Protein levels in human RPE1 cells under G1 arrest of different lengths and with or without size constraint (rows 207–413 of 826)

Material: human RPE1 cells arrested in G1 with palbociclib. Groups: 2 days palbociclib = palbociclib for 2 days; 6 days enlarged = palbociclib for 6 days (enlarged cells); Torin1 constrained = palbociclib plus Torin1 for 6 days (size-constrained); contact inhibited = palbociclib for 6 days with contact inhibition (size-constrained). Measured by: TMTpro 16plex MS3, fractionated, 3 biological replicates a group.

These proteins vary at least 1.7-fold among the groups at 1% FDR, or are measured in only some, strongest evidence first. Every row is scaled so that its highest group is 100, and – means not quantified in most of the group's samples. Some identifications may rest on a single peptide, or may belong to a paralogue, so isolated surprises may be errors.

| Gene | Protein | 2 days palbociclib | 6 days enlarged | Torin1 constrained | contact inhibited |
| --- | --- | --- | --- | --- | --- |
| GSTM3 | Glutathione S-transferase Mu 3 | 72 | 100 | 44 | 91 |
| H2BC26 | Histone H2B type 3-B | 56 | 39 | 100 | 79 |
| HEXB | Beta-hexosaminidase subunit beta | 43 | 62 | 62 | 100 |
| PGK1 | Phosphoglycerate kinase 1 | 47 | 69 | 50 | 100 |
| GPX1 | Glutathione peroxidase 1 | 41 | 50 | 100 | 82 |
| LMAN1 | Protein ERGIC-53 | 46 | 59 | 67 | 100 |
| DNAJC9 | DnaJ homolog subfamily C member 9 | 100 | 68 | 57 | 46 |
| PGK2 | Phosphoglycerate kinase 2 | 44 | 65 | 46 | 100 |
| H2BC11 | Histone H2B type 1-J | 60 | 42 | 100 | 84 |
| ANKRD13A | Ankyrin repeat domain-containing protein 13A | 81 | 100 | 45 | 61 |
| CSPG4 | Chondroitin sulfate proteoglycan 4 | 100 | 50 | 30 | 35 |
| SDC2 | Syndecan-2 | 62 | 72 | 39 | 100 |
| CRTAP | Cartilage-associated protein | 50 | 59 | 47 | 100 |
| FUT11 | GDP-fucose protein O-fucosyltransferase 4 | 34 | 34 | 48 | 100 |
| TJP2 | Tight junction protein 2 | 100 | 88 | 48 | 62 |
| RAB3B | Ras-related protein Rab-3B | 100 | 98 | 52 | 46 |
| HK2 | Hexokinase-2 | 70 | 100 | 44 | 63 |
| GALNS | N-acetylgalactosamine-6-sulfatase | 32 | 45 | 62 | 100 |
| DUT | Deoxyuridine 5'-triphosphate nucleotidohydrolase, mitochondrial | 100 | 54 | 65 | 42 |
| NCEH1 | Neutral cholesterol ester hydrolase 1 | 93 | 100 | 48 | 58 |
| CEMIP2 | Cell surface hyaluronidase CEMIP2 | 68 | 100 | 43 | 48 |
| P3H3 | Prolyl 3-hydroxylase 3 | 49 | 57 | 49 | 100 |
| PDIA3 | Protein disulfide-isomerase A3 | 48 | 59 | 52 | 100 |
| COL8A1 | Collagen alpha-1(VIII) chain | 36 | 60 | 61 | 100 |
| CPNE7 | Copine-7 | 79 | 69 | 100 | 36 |
| PALMD | Palmdelphin | 43 | 100 | 35 | 50 |
| ITGAV | Integrin alpha-V | 48 | 56 | 100 | 94 |
| GBA1 | Lysosomal acid glucosylceramidase | 45 | 69 | 71 | 100 |
| HMGA1 | High mobility group protein HMG-I/HMG-Y | 60 | 42 | 100 | 68 |
| DPYSL3 | Dihydropyrimidinase-related protein 3 | 48 | 52 | 74 | 100 |
| PPP1R9B | Neurabin-2 | 48 | 53 | 92 | 100 |
| COPZ2 | Coatomer subunit zeta-2 | 46 | 83 | 65 | 100 |
| HMGN4 | High mobility group nucleosome-binding domain-containing protein 4 | 45 | 49 | 100 | 84 |
| SCARB2 | Lysosome membrane protein 2 | 46 | 74 | 76 | 100 |
| LMNB1 | Lamin-B1 | 72 | 48 | 100 | 88 |
| FUCA2 | Plasma alpha-L-fucosidase | 46 | 59 | 52 | 100 |
| PSAP | Prosaposin | 48 | 69 | 100 | 84 |
| SOD2 | Superoxide dismutase [Mn], mitochondrial | 43 | 100 | 87 | 85 |
| RNASET2 | Ribonuclease T2 | 40 | 52 | 76 | 100 |
| NNMT | Nicotinamide N-methyltransferase | 41 | 65 | 48 | 100 |
| ARMC10 | Armadillo repeat-containing protein 10 | 45 | 63 | 100 | 73 |
| P4HA2 | Prolyl 4-hydroxylase subunit alpha-2 | 44 | 69 | 46 | 100 |
| CRELD1 | Protein disulfide isomerase CRELD1 | 39 | 48 | 56 | 100 |
| CERCAM | Inactive glycosyltransferase 25 family member 3 | 45 | 56 | 40 | 100 |
| IARS2 | Isoleucine--tRNA ligase, mitochondrial | 49 | 56 | 100 | 68 |
| KANK2 | KN motif and ankyrin repeat domain-containing protein 2 | 57 | 50 | 100 | 96 |
| SHC3 | SHC-transforming protein 3 | 17 | 37 | 100 | 34 |
| PRPS2 | Ribose-phosphate pyrophosphokinase 2 | 80 | 100 | 48 | 55 |
| PCYOX1 | Prenylcysteine oxidase 1 | 45 | 67 | 70 | 100 |
| SUMF2 | Inactive C-alpha-formylglycine-generating enzyme 2 | 52 | 51 | 83 | 100 |
| LBR | Delta(14)-sterol reductase LBR | 100 | 63 | 65 | 47 |
| PTX3 | Pentraxin-related protein PTX3 | 71 | 28 | 76 | 100 |
| PTMA | Prothymosin alpha | 100 | 38 | 57 | 70 |
| PON2 | Serum paraoxonase/arylesterase 2 | 49 | 75 | 60 | 100 |
| BCAT1 | Branched-chain-amino-acid aminotransferase, cytosolic | 57 | 65 | 46 | 100 |
| GALNT2 | Polypeptide N-acetylgalactosaminyltransferase 2 | 68 | 76 | 49 | 100 |
| APOBEC3F | DNA dC->dU-editing enzyme APOBEC-3F | 85 | 100 | 33 | 39 |
| AKAP12 | A-kinase anchor protein 12 | 55 | 45 | 100 | 66 |
| ITGB5 | Integrin beta-5 | 54 | 47 | 88 | 100 |
| ACP2 | Lysosomal acid phosphatase | 46 | 66 | 63 | 100 |
| NHERF1 | Na(+)/H(+) exchange regulatory cofactor NHE-RF1 | 85 | 100 | 51 | 56 |
| CD82 | CD82 antigen | 28 | 100 | 35 | 99 |
| SIRPB1 | Signal-regulatory protein beta-1 | 100 | 85 | 55 | 34 |
| ABCC3 | ATP-binding cassette sub-family C member 3 | 19 | 22 | 74 | 100 |
| ANXA5 | Annexin A5 | 49 | 67 | 87 | 100 |
| LRPAP1 | Alpha-2-macroglobulin receptor-associated protein | 48 | 62 | 51 | 100 |
| TUBA4A | Tubulin alpha-4A chain | 98 | 100 | 48 | 62 |
| ARMC9 | LisH domain-containing protein ARMC9 | 100 | 91 | 48 | 51 |
| P3H1 | Prolyl 3-hydroxylase 1 | 48 | 63 | 52 | 100 |
| ALDH6A1 | Methylmalonate-semialdehyde/malonate-semialdehyde dehydrogenase [acylating], mitochondrial | 44 | 52 | 100 | 73 |
| CALU | Calumenin | 49 | 73 | 67 | 100 |
| FKBP10 | Peptidyl-prolyl cis-trans isomerase FKBP10 | 50 | 63 | 50 | 100 |
| MAZ | Myc-associated zinc finger protein | 70 | 46 | 100 | 93 |
| RPS6KA1 | Ribosomal protein S6 kinase alpha-1 | 100 | 88 | 45 | 55 |
| TGFB1I1 | Transforming growth factor beta-1-induced transcript 1 protein | 52 | 59 | 100 | 98 |
| RIGI | Antiviral innate immune response receptor RIG-I | 67 | 100 | 47 | 59 |
| HMGB2 | High mobility group protein B2 | 81 | 43 | 100 | 69 |
| CALR | Calreticulin | 66 | 70 | 50 | 100 |
| HSPB8 | Heat shock protein beta-8 | 86 | 100 | 28 | 53 |
| LAMP2 | Lysosome-associated membrane glycoprotein 2 | 48 | 74 | 91 | 100 |
| HSP90B1 | Endoplasmin | 51 | 59 | 54 | 100 |
| BCCIP | BRCA2 and CDKN1A-interacting protein | 100 | 69 | 61 | 49 |
| ARHGAP29 | Rho GTPase-activating protein 29 | 100 | 99 | 53 | 53 |
| CALCOCO1 | Calcium-binding and coiled-coil domain-containing protein 1 | 70 | 100 | 43 | 57 |
| STMN1 | Stathmin | 100 | 71 | 59 | 45 |
| MVD | Diphosphomevalonate decarboxylase | 83 | 100 | 50 | 77 |
| NASP | Nuclear autoantigenic sperm protein | 100 | 61 | 54 | 52 |
| GSTM2 | Glutathione S-transferase Mu 2 | 59 | 76 | 51 | 100 |
| ANGPTL4 | Angiopoietin-related protein 4 | 66 | 100 | 40 | 43 |
| MAP1A | Microtubule-associated protein 1A | 79 | 100 | 52 | 59 |
| AXL | Tyrosine-protein kinase receptor UFO | 100 | 48 | 65 | 56 |
| ZNF185 | Zinc finger protein 185 | 71 | 100 | 60 | 34 |
| ERCC6 | Chimeric ERCC6-PGBD3 protein | 49 | 55 | 56 | 100 |
| PYROXD2 | Pyridine nucleotide-disulfide oxidoreductase domain-containing protein 2 | 36 | 35 | 100 | 70 |
| PLIN2 | Perilipin-2 | 75 | 100 | 41 | 42 |
| FGD4 | FYVE, RhoGEF and PH domain-containing protein 4 | 88 | 49 | 64 | 100 |
| EFEMP1 | EGF-containing fibulin-like extracellular matrix protein 1 | 48 | 49 | 61 | 100 |
| IGFBP3 | Insulin-like growth factor-binding protein 3 | 62 | 93 | 47 | 100 |
| CDK2 | Cyclin-dependent kinase 2 | 75 | 100 | 36 | 44 |
| CDK6 | Cyclin-dependent kinase 6 | 46 | 60 | 48 | 100 |
| SUN1 | SUN domain-containing protein 1 | 51 | 61 | 75 | 100 |
| UHRF1 | E3 ubiquitin-protein ligase UHRF1 | 100 | 61 | 44 | 45 |
| DARS2 | Aspartate--tRNA ligase, mitochondrial | 55 | 48 | 100 | 53 |
| PAICS | Bifunctional phosphoribosylaminoimidazole carboxylase/phosphoribosylaminoimidazole succinocarboxamide synthetase | 100 | 79 | 75 | 51 |
| MRC2 | C-type mannose receptor 2 | 51 | 77 | 57 | 100 |
| CEP170 | Centrosomal protein of 170 kDa | 55 | 53 | 100 | 55 |
| MEST | Mesoderm-specific transcript homolog protein | 62 | 83 | 52 | 100 |
| FBN1 | Fibrillin-1 | 86 | 84 | 52 | 100 |
| GLG1 | Golgi apparatus protein 1 | 52 | 64 | 67 | 100 |
| MXRA8 | Matrix remodeling-associated protein 8 | 100 | 56 | 46 | 50 |
| CARS2 | Probable cysteine--tRNA ligase, mitochondrial | 63 | 65 | 100 | 45 |
| MANBA | Beta-mannosidase | 40 | 44 | 78 | 100 |
| BPGM | Bisphosphoglycerate mutase | 45 | 63 | 44 | 100 |
| PPIB | Peptidyl-prolyl cis-trans isomerase B | 60 | 70 | 51 | 100 |
| SYAP1 | Synapse-associated protein 1 | 91 | 100 | 49 | 59 |
| UGGT2 | UDP-glucose:glycoprotein glucosyltransferase 2 | 47 | 65 | 64 | 100 |
| PTGR2 | Prostaglandin reductase 2 | 45 | 62 | 100 | 64 |
| HAT1 | Histone acetyltransferase type B catalytic subunit | 100 | 66 | 39 | 44 |
| PM20D2 | Xaa-Arg dipeptidase | 91 | 44 | 100 | 52 |
| COL4A1 | Collagen alpha-1(IV) chain | 41 | 77 | 40 | 100 |
| TRAP1 | Heat shock protein 75 kDa, mitochondrial | 96 | 68 | 100 | 54 |
| TMOD2 | Tropomodulin-2 | 47 | 61 | 100 | 89 |
| CSRP1 | Cysteine and glycine-rich protein 1 | 54 | 79 | 100 | 98 |
| HSPA2 | Heat shock-related 70 kDa protein 2 | 65 | 91 | 51 | 100 |
| TXNIP | Thioredoxin-interacting protein | 53 | 100 | 98 | 81 |
| NUDT15 | Nucleotide triphosphate diphosphatase NUDT15 | 100 | 100 | 49 | 50 |
| RPL22L1 | Ribosomal protein eL22-like | 100 | 42 | 62 | 58 |
| LNPK | Endoplasmic reticulum junction formation protein lunapark | 62 | 100 | 52 | 96 |
| FDFT1 | Squalene synthase | 100 | 74 | 49 | 66 |
| STUB1 | E3 ubiquitin-protein ligase CHIP | 100 | 95 | 72 | 50 |
| TGM2 | Protein-glutamine gamma-glutamyltransferase 2 | 54 | 100 | 57 | 80 |
| DNAJC3 | DnaJ homolog subfamily C member 3 | 63 | 70 | 52 | 100 |
| PGM5 | Phosphoglucomutase-like protein 5 | 70 | 100 | 50 | 50 |
| GBP1 | Guanylate-binding protein 1 | 55 | 100 | 50 | 74 |
| THYN1 | Thymocyte nuclear protein 1 | 57 | 44 | 100 | 73 |
| PGAM1 | Phosphoglycerate mutase 1 | 73 | 96 | 52 | 100 |
| AACS | Acetoacetyl-CoA synthetase | 64 | 100 | 47 | 61 |
| BPHL | Serine hydrolase BPHL | 52 | 57 | 100 | 62 |
| LIMS2 | LIM and senescent cell antigen-like-containing domain protein 2 | 36 | 60 | 71 | 100 |
| DCK | Deoxycytidine kinase | 100 | 73 | 77 | 48 |
| AKR1A1 | Aldo-keto reductase family 1 member A1 | 53 | 83 | 91 | 100 |
| ITGB1 | Integrin beta-1 | 68 | 71 | 100 | 53 |
| ITGB6 | Integrin beta-6 | 76 | 69 | 100 | 52 |
| TDG | G/T mismatch-specific thymine DNA glycosylase | 39 | 41 | 42 | 100 |
| H2AZ1 | Histone H2A.Z | 94 | 51 | 98 | 100 |
| ABLIM3 | Actin-binding LIM protein 3 | 69 | 72 | 100 | 36 |
| FEN1 | Flap endonuclease 1 | 100 | 81 | 50 | 50 |
| SGSH | N-sulphoglucosamine sulphohydrolase | 48 | 84 | 69 | 100 |
| CHRDL1 | Chordin-like protein 1 | 83 | 100 | 40 | 47 |
| HELLS | Lymphoid-specific helicase | 100 | 50 | 29 | 37 |
| CAMK1D | Calcium/calmodulin-dependent protein kinase type 1D | 36 | 54 | 53 | 100 |
| PCYT2 | Ethanolamine-phosphate cytidylyltransferase | 100 | 98 | 50 | 62 |
| PLA2G15 | Lysosomal phospholipase A and acyltransferase | 47 | 61 | 74 | 100 |
| RNF40 | E3 ubiquitin-protein ligase BRE1B | 44 | 46 | 63 | 100 |
| CNPY4 | Protein canopy homolog 4 | 44 | 51 | 54 | 100 |
| MYADM | Myeloid-associated differentiation marker | 43 | 64 | 100 | 88 |
| FSTL1 | Follistatin-related protein 1 | 73 | 85 | 51 | 100 |
| EPB41L2 | Band 4.1-like protein 2 | 54 | 68 | 71 | 100 |
| NUCB2 | Nucleobindin-2 | 40 | 59 | 47 | 100 |
| DNASE2 | Deoxyribonuclease-2-alpha | 45 | 67 | 60 | 100 |
| PLAUR | Urokinase plasminogen activator surface receptor | 72 | 49 | 100 | 89 |
| HMGCL | Hydroxymethylglutaryl-CoA lyase, mitochondrial | 54 | 71 | 100 | 78 |
| PNP | Purine nucleoside phosphorylase | 86 | 100 | 51 | 56 |
| NSF | Vesicle-fusing ATPase | 74 | 100 | 54 | 72 |
| CALCOCO2 | Calcium-binding and coiled-coil domain-containing protein 2 | 75 | 100 | 46 | 67 |
| EIF4A2 | Eukaryotic initiation factor 4A-II | 44 | 65 | 68 | 100 |
| DHRS3 | Short-chain dehydrogenase/reductase 3 | 47 | 93 | 100 | 87 |
| VRK1 | Serine/threonine-protein kinase VRK1 | 100 | 64 | 57 | 46 |
| PLAT | Tissue-type plasminogen activator | 54 | 100 | 68 | 82 |
| TNFRSF10D | Tumor necrosis factor receptor superfamily member 10D | 41 | 57 | 57 | 100 |
| DNAJB4 | DnaJ homolog subfamily B member 4 | 63 | 100 | 52 | 78 |
| TFRC | Transferrin receptor protein 1 | 100 | 86 | 62 | 54 |
| MTIF3 | Translation initiation factor IF-3, mitochondrial | 49 | 57 | 100 | 67 |
| EPB41L1 | Band 4.1-like protein 1 | 54 | 86 | 59 | 100 |
| CHID1 | Chitinase domain-containing protein 1 | 48 | 53 | 56 | 100 |
| GLYR1 | Cytokine-like nuclear factor N-PAC | 72 | 44 | 100 | 74 |
| SYNE1 | Nesprin-1 | 61 | 64 | 55 | 100 |
| CIRBP | Cold-inducible RNA-binding protein | 63 | 53 | 90 | 100 |
| ALAD | Delta-aminolevulinic acid dehydratase | 52 | 70 | 55 | 100 |
| SHCBP1 | SHC SH2 domain-binding protein 1 | 100 | 56 | 29 | 45 |
| CACYBP | Calcyclin-binding protein | 100 | 67 | 55 | 58 |
| TCOF1 | Treacle protein | 63 | 52 | 100 | 63 |
| SMPDL3A | Cyclic GMP-AMP phosphodiesterase SMPDL3A | 36 | 69 | 90 | 100 |
| IFIT2 | Interferon-induced protein with tetratricopeptide repeats 2 | 35 | 56 | 64 | 100 |
| PPIF | Peptidyl-prolyl cis-trans isomerase F, mitochondrial | 100 | 88 | 83 | 53 |
| FLNC | Filamin-C | 92 | 100 | 56 | 61 |
| H1-2 | Histone H1.2 | 84 | 45 | 97 | 100 |
| NAGA | Alpha-N-acetylgalactosaminidase | 50 | 56 | 70 | 100 |
| GALNT1 | Polypeptide N-acetylgalactosaminyltransferase 1 | 79 | 100 | 54 | 83 |
| MECP2 | Methyl-CpG-binding protein 2 | 48 | 66 | 84 | 100 |
| MAN2B2 | Epididymis-specific alpha-mannosidase | 42 | 61 | 70 | 100 |
| ENO2 | Gamma-enolase | 55 | 67 | 64 | 100 |
| WTAP | Pre-mRNA-splicing regulator WTAP | 90 | 26 | 99 | 100 |
| MGAT1 | Alpha-1,3-mannosyl-glycoprotein 2-beta-N-acetylglucosaminyltransferase | 78 | 100 | 50 | 70 |
| ECE1 | Endothelin-converting enzyme 1 | 68 | 100 | 51 | 74 |
| HLA-C | HLA class I histocompatibility antigen, C alpha chain | 63 | 88 | 55 | 100 |
| GDI1 | Rab GDP dissociation inhibitor alpha | 55 | 80 | 100 | 97 |
| ACOT2 | Acyl-coenzyme A thioesterase 2, mitochondrial | 55 | 66 | 100 | 89 |
| RFC5 | Replication factor C subunit 5 | 100 | 68 | 58 | 47 |
| ALCAM | CD166 antigen | 100 | 74 | 55 | 85 |
| ITGA3 | Integrin alpha-3 | 86 | 72 | 100 | 54 |
| YBX3 | Y-box-binding protein 3 | 61 | 54 | 92 | 100 |
| GPRC5A | Retinoic acid-induced protein 3 | 73 | 100 | 53 | 52 |
| DGLUCY | D-glutamate cyclase, mitochondrial | 48 | 70 | 100 | 90 |
| MSH6 | DNA mismatch repair protein Msh6 | 100 | 63 | 60 | 52 |
| CAT | Catalase | 100 | 84 | 51 | 61 |
| TPM1 | Tropomyosin alpha-1 chain | 50 | 60 | 68 | 100 |